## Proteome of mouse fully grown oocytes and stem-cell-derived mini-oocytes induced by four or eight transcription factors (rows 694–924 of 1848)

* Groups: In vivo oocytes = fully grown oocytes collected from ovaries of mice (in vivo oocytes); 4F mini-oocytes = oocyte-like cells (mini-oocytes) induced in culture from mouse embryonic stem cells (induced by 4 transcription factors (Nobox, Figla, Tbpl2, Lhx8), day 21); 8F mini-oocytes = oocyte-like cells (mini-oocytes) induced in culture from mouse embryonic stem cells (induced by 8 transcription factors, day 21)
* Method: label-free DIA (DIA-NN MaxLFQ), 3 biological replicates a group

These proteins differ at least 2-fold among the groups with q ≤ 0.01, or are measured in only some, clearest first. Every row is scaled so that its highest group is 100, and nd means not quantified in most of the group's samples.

Gene	Accession	Name	In vivo oocytes	4F mini-oocytes	8F mini-oocytes
Uevld	Q3U1V6	Ubiquitin-conjugating enzyme E2 variant 3	29	98	100
Pdp2	Q504M2	[Pyruvate dehydrogenase [acetyl-transferring]]-phosphatase 2, mitochondrial	19	nd	100
Ndufaf7	Q9CWG8	Protein arginine methyltransferase NDUFAF7, mitochondrial	100	31	44
Arih1	Q9Z1K5	E3 ubiquitin-protein ligase ARIH1	100	35	43
Dennd11	Q3UHG7	DENN domain-containing protein 11	14	100	95
Aldh3a2	P47740	Aldehyde dehydrogenase family 3 member A2	94	32	100
Ints1	A0A0G2JH17	Integrator complex subunit 1	19	100	99
Prxl2a	Q9CYH2	Peroxiredoxin-like 2A	100	26	90
Alms1	A0A1D5RMI8	ALMS1, centrosome and basal body associated	100	40	29
Numa1	E9Q7G0	Nuclear mitotic apparatus protein 1	31	100	79
Sf3b2	Q3UJB0	Splicing factor 3B subunit 2	31	100	59
Cers2	Q924Z4	Ceramide synthase 2	28	48	100
Uhrf1	Q8VDF2	E3 ubiquitin-protein ligase UHRF1	100	31	39
Wbp2	P97765	WW domain-binding protein 2	100	17	37
Tep1	P97499	Telomerase protein component 1	30	100	97
Ythdf2	Q91YT7	YTH domain-containing family protein 2	26	100	64
Edrf1	Q6GQV7	Erythroid differentiation-related factor 1	100	25	26
Ago3	Q8CJF9	Protein argonaute-3	100	23	33
Npc2	Q9Z0J0	NPC intracellular cholesterol transporter 2	28	77	100
Rabgef1	Q9JM13	Rab5 GDP/GTP exchange factor	32	100	79
Scarb1	Q61009	Scavenger receptor class B member 1	100	nd	20
Surf4	Q64310	Surfeit locus protein 4	100	18	17
Mrps26	Q80ZS3	Small ribosomal subunit protein mS26	34	93	100
Fars2	Q99M01	Phenylalanine--tRNA ligase, mitochondrial	100	46	28
Marchf5	Q3KNM2	E3 ubiquitin-protein ligase MARCHF5	100	35	28
Czib	Q8BHG2	CXXC motif containing zinc binding protein	100	15	23
Mpdu1	Q9R0Q9	Mannose-P-dolichol utilization defect 1 protein	17	52	100
Tbc1d4	Q8BYJ6	TBC1 domain family member 4	nd	24	100
Smc3	Q9CW03	Structural maintenance of chromosomes protein 3	nd	28	100
Abr	A0A571BG95	Active breakpoint cluster region-related protein	100	38	36
Tmed9	Q99KF1	Transmembrane emp24 domain-containing protein 9	100	18	19
Pdk2	Q9JK42	[Pyruvate dehydrogenase (acetyl-transferring)] kinase isozyme 2, mitochondrial	nd	100	21
Srp72	F8VQC1	Signal recognition particle subunit SRP72	32	100	81
Cd36	Q08857	Platelet glycoprotein 4	100	48	19
Ckb	Q04447	Creatine kinase B-type	100	30	66
Camlg	P49070	Guided entry of tail-anchored proteins factor CAMLG	34	100	97
Gatd1	Q8BFQ8	Glutamine amidotransferase-like class 1 domain-containing protein 1	24	100	84
Supt5h	O55201	Transcription elongation factor SPT5	33	91	100
Dhx16	G3X8X0	Pre-mRNA-splicing factor ATP-dependent RNA helicase DHX16	30	100	81
Gtf2f2	Q8R0A0	General transcription factor IIF subunit 2	26	82	100
Mrtfb	P59759	Myocardin-related transcription factor B	20	100	52
Rnf14	Q9JI90	E3 ubiquitin-protein ligase RNF14	100	39	36
Serpinh1	P19324	Serpin H1	24	22	100
Cab39l	Q9DB16	Calcium-binding protein 39-like	100	47	27
Slc25a12	Q8BH59	Electrogenic aspartate/glutamate antiporter SLC25A12, mitochondrial	nd	28	100
Nudt9	Q8BVU5	ADP-ribose pyrophosphatase, mitochondrial	100	19	28
Lss	Q8BLN5	Lanosterol synthase	29	94	100
Cpox	P36552	Oxygen-dependent coproporphyrinogen-III oxidase, mitochondrial	26	100	55
Lrrc59	Q922Q8	Leucine-rich repeat-containing protein 59	100	19	17
Dnaja2	Q9QYJ0	DnaJ homolog subfamily A member 2	100	35	40
Slc25a10	Q9QZD8	Mitochondrial dicarboxylate carrier	100	18	49
Pex14	Q9R0A0	Peroxisomal membrane protein PEX14	100	34	43
Kif2c	Q922S8	Kinesin-like protein KIF2C	100	40	31
Vps35l	Q8BWQ6	VPS35 endosomal protein-sorting factor-like	34	87	100
Acot9	Q9R0X4	Acyl-coenzyme A thioesterase 9, mitochondrial	33	100	97
Acot7	Q91V12	Cytosolic acyl coenzyme A thioester hydrolase	100	39	30
Unc13b	A0A140LJ69	Unc-13 homolog B	100	36	27
Ubash3b	Q8BGG7	Ubiquitin-associated and SH3 domain-containing protein B	100	26	33
Ints2	Q80UK8	Integrator complex subunit 2	27	95	100
Creld2	Q9CYA0	Protein disulfide isomerase Creld2	100	26	22
Erich5	Q8K0S2	Glutamate-rich protein 5	100	42	30
Aldh2	P47738	Aldehyde dehydrogenase, mitochondrial	100	31	30
Sorl1	O88307	Sortilin-related receptor	29	100	80
Gnpat	P98192	Dihydroxyacetone phosphate acyltransferase	100	30	33
Cgn	P59242	Cingulin	100	37	36
Psma3	O70435	Proteasome subunit alpha type-3	100	25	40
Ppm1h	Q3UYC0	Protein phosphatase 1H	30	100	69
Exd2	Q8VEG4	Exonuclease 3'-5' domain-containing protein 2	100	39	33
Chd4	Q6PDQ2	Chromodomain-helicase-DNA-binding protein 4	27	100	85
Nup88	Q8CEC0	Nuclear pore complex protein Nup88	100	22	30
Srsf9	Q9D0B0	Serine/arginine-rich splicing factor 9	30	100	87
Cdk5	P49615	Cyclin-dependent kinase 5	100	33	40
Slc9a8	Q8R4D1	Sodium/hydrogen exchanger 8	21	100	58
Brme1	Q6DIA7	Break repair meiotic recombinase recruitment factor 1	100	22	21
Rab3d	P35276	Ras-related protein Rab-3D	100	42	30
Ube2k	P61087	Ubiquitin-conjugating enzyme E2 K	100	38	41
Igf2r	Q07113	Cation-independent mannose-6-phosphate receptor	72	100	37
Snx1	Q6NZD2	Sorting nexin-1	35	82	100
Akt1	P31750	RAC-alpha serine/threonine-protein kinase	60	28	100
Cad	B2RQC6	Multifunctional protein CAD	37	89	100
Gins4	Q99LZ3	DNA replication complex GINS protein SLD5	100	37	29
Hmbs	P22907	Porphobilinogen deaminase	32	82	100
Nr2f2	P43135	COUP transcription factor 2	nd	22	100
Wdr62	Q3U3T8	WD repeat-containing protein 62	32	100	74
Cyp20a1	Q8BKE6	Cytochrome P450 20A1	28	94	100
Eps15	P42567	Epidermal growth factor receptor substrate 15	100	34	43
Abi2	P62484	Abl interactor 2	32	100	43
Srcap	A0A087WNL7	Snf2-related CREBBP activator protein	29	100	64
Nop56	Q9D6Z1	Nucleolar protein 56	33	100	72
Impa1	Q80ZJ2	Inositol-1-monophosphatase	33	100	97
Iars2	Q8BIJ6	Isoleucine--tRNA ligase, mitochondrial	33	99	100
Cit	P49025	Citron Rho-interacting kinase	100	44	34
Pde8a	O88502	High affinity cAMP-specific and IBMX-insensitive 3',5'-cyclic phosphodiesterase 8A	100	nd	26
Igf2bp1	O88477	Insulin-like growth factor 2 mRNA-binding protein 1	nd	17	100
Glrx	Q9QUH0	Glutaredoxin-1	100	38	44
Amot	Q8VHG2	Angiomotin	nd	25	100
Pctp	P53808	Phosphatidylcholine transfer protein	26	99	100
Cnnm2	Q3TWN3	Metal transporter CNNM2	nd	27	100
Comtd1	Q8BIG7	Catechol O-methyltransferase domain-containing protein 1	29	88	100
Arfgef3	Q3UGY8	Brefeldin A-inhibited guanine nucleotide-exchange protein 3	34	98	100
Purb	O35295	Transcriptional regulator protein Pur-beta	nd	19	100
Arxes1/Arxes2	C0HK79	Adipocyte-related X-chromosome expressed sequence 1	28	100	75
Uchl1	Q9R0P9	Ubiquitin carboxyl-terminal hydrolase isozyme L1	100	23	39
Rtn4ip1	Q924D0	NAD(P)H oxidoreductase RTN4IP1, mitochondrial	33	100	83
Coro1b	Q9WUM3	Coronin-1B	100	28	21
Arap1	Q4LDD4	Arf-GAP with Rho-GAP domain, ANK repeat and PH domain-containing protein 1	nd	25	100
Aprt	P08030	Adenine phosphoribosyltransferase	37	34	100
Ldhb	P16125	L-lactate dehydrogenase B chain	100	26	33
Smpdl3b	P58242	Acid sphingomyelinase-like phosphodiesterase 3b	100	nd	19
Rnf40	Q3U319	E3 ubiquitin-protein ligase BRE1B	35	100	94
Srsf7	Q8BL97	Serine/arginine-rich splicing factor 7	22	100	nd
Fam234a	Q8C0Z1	Protein FAM234A	100	29	31
Tmpo	Q61029	Lamina-associated polypeptide 2, isoforms beta/delta/epsilon/gamma	29	100	91
Vdac1	Q60932	Non-selective voltage-gated ion channel VDAC1	34	58	100
Baiap2	B1AZ46	BAR/IMD domain-containing adapter protein 2	nd	29	100
Cops4	O88544	COP9 signalosome complex subunit 4	100	36	37
Cib1	Q9Z0F4	Calcium and integrin-binding protein 1	nd	25	100
Dcakd	Q8BHC4	Dephospho-CoA kinase domain-containing protein	100	31	38
Plaa	P27612	Phospholipase A-2-activating protein	100	39	41
Gcc1	Q9D4H2	GRIP and coiled-coil domain-containing protein 1	30	100	90
Bscl2	Q9Z2E9	Seipin	100	23	23
Slc7a5	Q9Z127	Large neutral amino acids transporter small subunit 1	100	34	32
Rpl23	P62830	Large ribosomal subunit protein uL14	28	100	55
Rbm24	D3Z4I3	RNA-binding protein 24	100	26	42
Sf3a3	Q9D554	Splicing factor 3A subunit 3	32	100	72
Vps36	Q91XD6	Vacuolar protein-sorting-associated protein 36	29	90	100
Xpo5	Q924C1	Exportin-5	100	27	34
Otub1	Q7TQI3	Ubiquitin thioesterase OTUB1	100	40	32
Unc5c	O08747	Netrin receptor UNC5C	22	100	64
Hgs	Q99LI8	Hepatocyte growth factor-regulated tyrosine kinase substrate	29	98	100
Rbm26	Q6NZN0	RNA-binding protein 26	30	100	98
Rrm2	P11157	Ribonucleoside-diphosphate reductase subunit M2	100	42	35
Ash2l	Q91X20	Set1/Ash2 histone methyltransferase complex subunit ASH2	26	100	92
Sdf2l1	Q9ESP1	Stromal cell-derived factor 2-like protein 1	100	21	26
Mcrs1	Q99L90	Microspherule protein 1	27	100	70
Hdac2	A0A0R4J008	Histone deacetylase 2	35	100	91
Timeless	Q9R1X4	Protein timeless homolog	100	34	31
Ppp1r18	Q8BQ30	Phostensin	100	nd	23
Plxnc1	Q9QZC2	Plexin-C1	100	36	31
Eif2a	Q8BJW6	Eukaryotic translation initiation factor 2A	30	100	86
Smu1	Q3UKJ7	WD40 repeat-containing protein SMU1	33	100	99
Utrn	E9Q6R7	Utrophin	54	30	100
Nedd1	P33215	Protein NEDD1	100	29	54
Bap1	Q99PU7	Ubiquitin carboxyl-terminal hydrolase BAP1	100	30	31
Lmnb1	P14733	Lamin-B1	24	80	100
Stxbp5	Q8K400	Syntaxin-binding protein 5	59	31	100
Mtor	Q9JLN9	Serine/threonine-protein kinase mTOR	100	30	36
Dennd3	A2RT67	DENN domain-containing protein 3	100	22	39
Tcof1	O08784	Treacle protein	21	100	72
Gstt2	Q61133	Glutathione S-transferase theta-2	100	41	39
Padi6	Q8K3V4	Inactive protein-arginine deiminase type-6	100	31	44
Ptpn13	Q64512	Tyrosine-protein phosphatase non-receptor type 13	100	25	nd
Ano6	A0A2I3BPX3	Anoctamin	100	25	83
Nop58	Q6DFW4	Nucleolar protein 58	35	91	100
Hnrnpf	Q9Z2X1	Heterogeneous nuclear ribonucleoprotein F	20	100	95
Dnpep	Q9Z2W0	Aspartyl aminopeptidase	33	71	100
St3gal5	O88829	Lactosylceramide alpha-2,3-sialyltransferase	100	25	37
Golga3	A0A0R4J1H6	Golgin A3	37	100	88
Tcea1	P10711	Transcription elongation factor A protein 1	28	89	100
Atp11a	P98197	Phospholipid-transporting ATPase IH	27	31	100
Stat1	A0A087WSP5	Signal transducer and activator of transcription	24	75	100
Flot1	O08917	Flotillin-1	35	100	86
Cbx1	P83917	Chromobox protein homolog 1	25	100	68
Tubb4b	P68372	Tubulin beta-4B chain	100	23	33
Txnl1	Q8CDN6	Thioredoxin-like protein 1	100	21	25
Orc4	O88708	Origin recognition complex subunit 4	100	34	42
Them6	Q80ZW2	Protein THEM6	nd	20	100
Ociad1	Q9CRD0	OCIA domain-containing protein 1	100	30	23
Cyb5r3	Q9DCN2	NADH-cytochrome b5 reductase 3	100	31	54
Ncoa1	P70365	Nuclear receptor coactivator 1	28	100	61
Ppp4r1	Q8K2V1	Serine/threonine-protein phosphatase 4 regulatory subunit 1	100	39	34
Pafah1b2	Q61206	Platelet-activating factor acetylhydrolase IB subunit alpha2	33	100	75
Txndc2	H7BX21	Thioredoxin domain containing 2 (spermatozoa)	100	29	56
H1-5	P43276	Histone H1.5	nd	28	100
Rprd1b	Q9CSU0	Regulation of nuclear pre-mRNA domain-containing protein 1B	25	59	100
Nasp	Q99MD9	Nuclear autoantigenic sperm protein	100	51	36
Htra2	Q9JIY5	Serine protease HTRA2, mitochondrial	100	36	51
Jak1	B1ASP2	Tyrosine-protein kinase	100	32	61
Nudt5	Q9JKX6	ADP-sugar pyrophosphatase	100	31	37
Epc1	Q8C9X6	Enhancer of polycomb homolog 1	100	30	38
Golm2	Q6P2L7	Protein GOLM2	30	100	77
Pcnt	P48725	Pericentrin	100	38	36
Rcc2	Q8BK67	Protein RCC2	24	100	90
Fus	P56959	RNA-binding protein FUS	28	100	90
Hspa1b/Hspa1a	P17879	Heat shock 70 kDa protein 1B	100	29	46
Shroom3	Q9QXN0	Protein Shroom3	22	100	64
Mlf2	Q99KX1	Myeloid leukemia factor 2	100	28	39
Atxn2l	Q7TQH0	Ataxin-2-like protein	35	100	91
Ilvbl	Q8BU33	2-hydroxyacyl-CoA lyase 2	26	78	100
Fubp1	A0A0G2JGW9	Far upstream element-binding protein 1	35	100	73
Eif4e1b	Q3UTA9	Eukaryotic translation initiation factor 4E type 1B	100	38	42
Fyco1	Q8VDC1	FYVE and coiled-coil domain-containing protein 1	38	100	78
Mtnd4	P03911	NADH-ubiquinone oxidoreductase chain 4	20	100	56
Mtpn	P62774	Myotrophin	24	100	67
Aldoart1	A6ZI46	Fructose-bisphosphate aldolase	100	35	46
Pnpla6	Q3TRM4	Patatin-like phospholipase domain-containing protein 6	33	100	98
Pcm1	Q9R0L6	Pericentriolar material 1 protein	100	39	35
Cpt2	P52825	Carnitine O-palmitoyltransferase 2, mitochondrial	100	33	33
Afg3l2	Q8JZQ2	Mitochondrial inner membrane m-AAA protease component AFG3L2	100	48	39
Tbck	Q8BM85	TBC domain-containing protein kinase-like protein	28	100	81
Tanc2	A2A690	Protein TANC2	100	26	27
Bub1	O08901	Mitotic checkpoint serine/threonine-protein kinase BUB1	100	56	33
Shmt2	Q9CZN7	Serine hydroxymethyltransferase, mitochondrial	31	100	99
Aco2	Q99KI0	Aconitate hydratase, mitochondrial	33	100	87
Mgat5	Q8R4G6	Alpha-1,6-mannosylglycoprotein 6-beta-N-acetylglucosaminyltransferase A	33	89	100
Atl1	Q8BH66	Atlastin-1	100	34	37
Cnot3	Q8K0V4	CCR4-NOT transcription complex subunit 3	37	100	83
Txndc9	A0A0A6YVV3	Thioredoxin domain containing 9	100	36	43
Apbb1	Q9QXJ1	Amyloid beta precursor protein binding family B member 1	100	42	29
Igf1r	Q60751	Insulin-like growth factor 1 receptor	100	53	31
Nceh1	Q8BLF1	Neutral cholesterol ester hydrolase 1	100	41	44
Elapor2	Q3UZV7	Endosome/lysosome-associated apoptosis and autophagy regulator family member 2	36	100	89
Eif4a1	P60843	Eukaryotic initiation factor 4A-I	100	29	25
Wdr1	O88342	WD repeat-containing protein 1	100	24	32
Sntb2	Q61235	Beta-2-syntrophin	100	32	35
Kalrn	A2CG49	Kalirin	23	100	91
Srek1	Q8BZX4	Splicing regulatory glutamine/lysine-rich protein 1	23	93	100
Srp68	Q8BMA6	Signal recognition particle subunit SRP68	34	90	100
Csde1	Q91W50	Cold shock domain-containing protein E1	35	100	72
Ybx2	B2RUF0	Y box protein 2	100	34	43
Aldh5a1	Q8BWF0	Succinate-semialdehyde dehydrogenase, mitochondrial	37	100	66
Erp29	P57759	Endoplasmic reticulum resident protein 29	100	24	28
Fech	P22315	Ferrochelatase, mitochondrial	24	100	77
Srpk2	O54781	SRSF protein kinase 2	27	100	69
Macrod1	Q922B1	ADP-ribose glycohydrolase MACROD1	35	100	92
Thrap3	Q569Z6	Thyroid hormone receptor-associated protein 3	25	100	71
Scrn3	Q3TMH2	Secernin-3	29	100	99
Sbds	P70122	Ribosome maturation protein SBDS	100	32	49
Rdh10	Q8VCH7	Retinol dehydrogenase 10	100	29	32
Pfdn1	Q9CWM4	Prefoldin subunit 1	100	28	24
Mtmr14	Q8VEL2	Phosphatidylinositol-3,5-bisphosphate 3-phosphatase MTMR14	100	41	47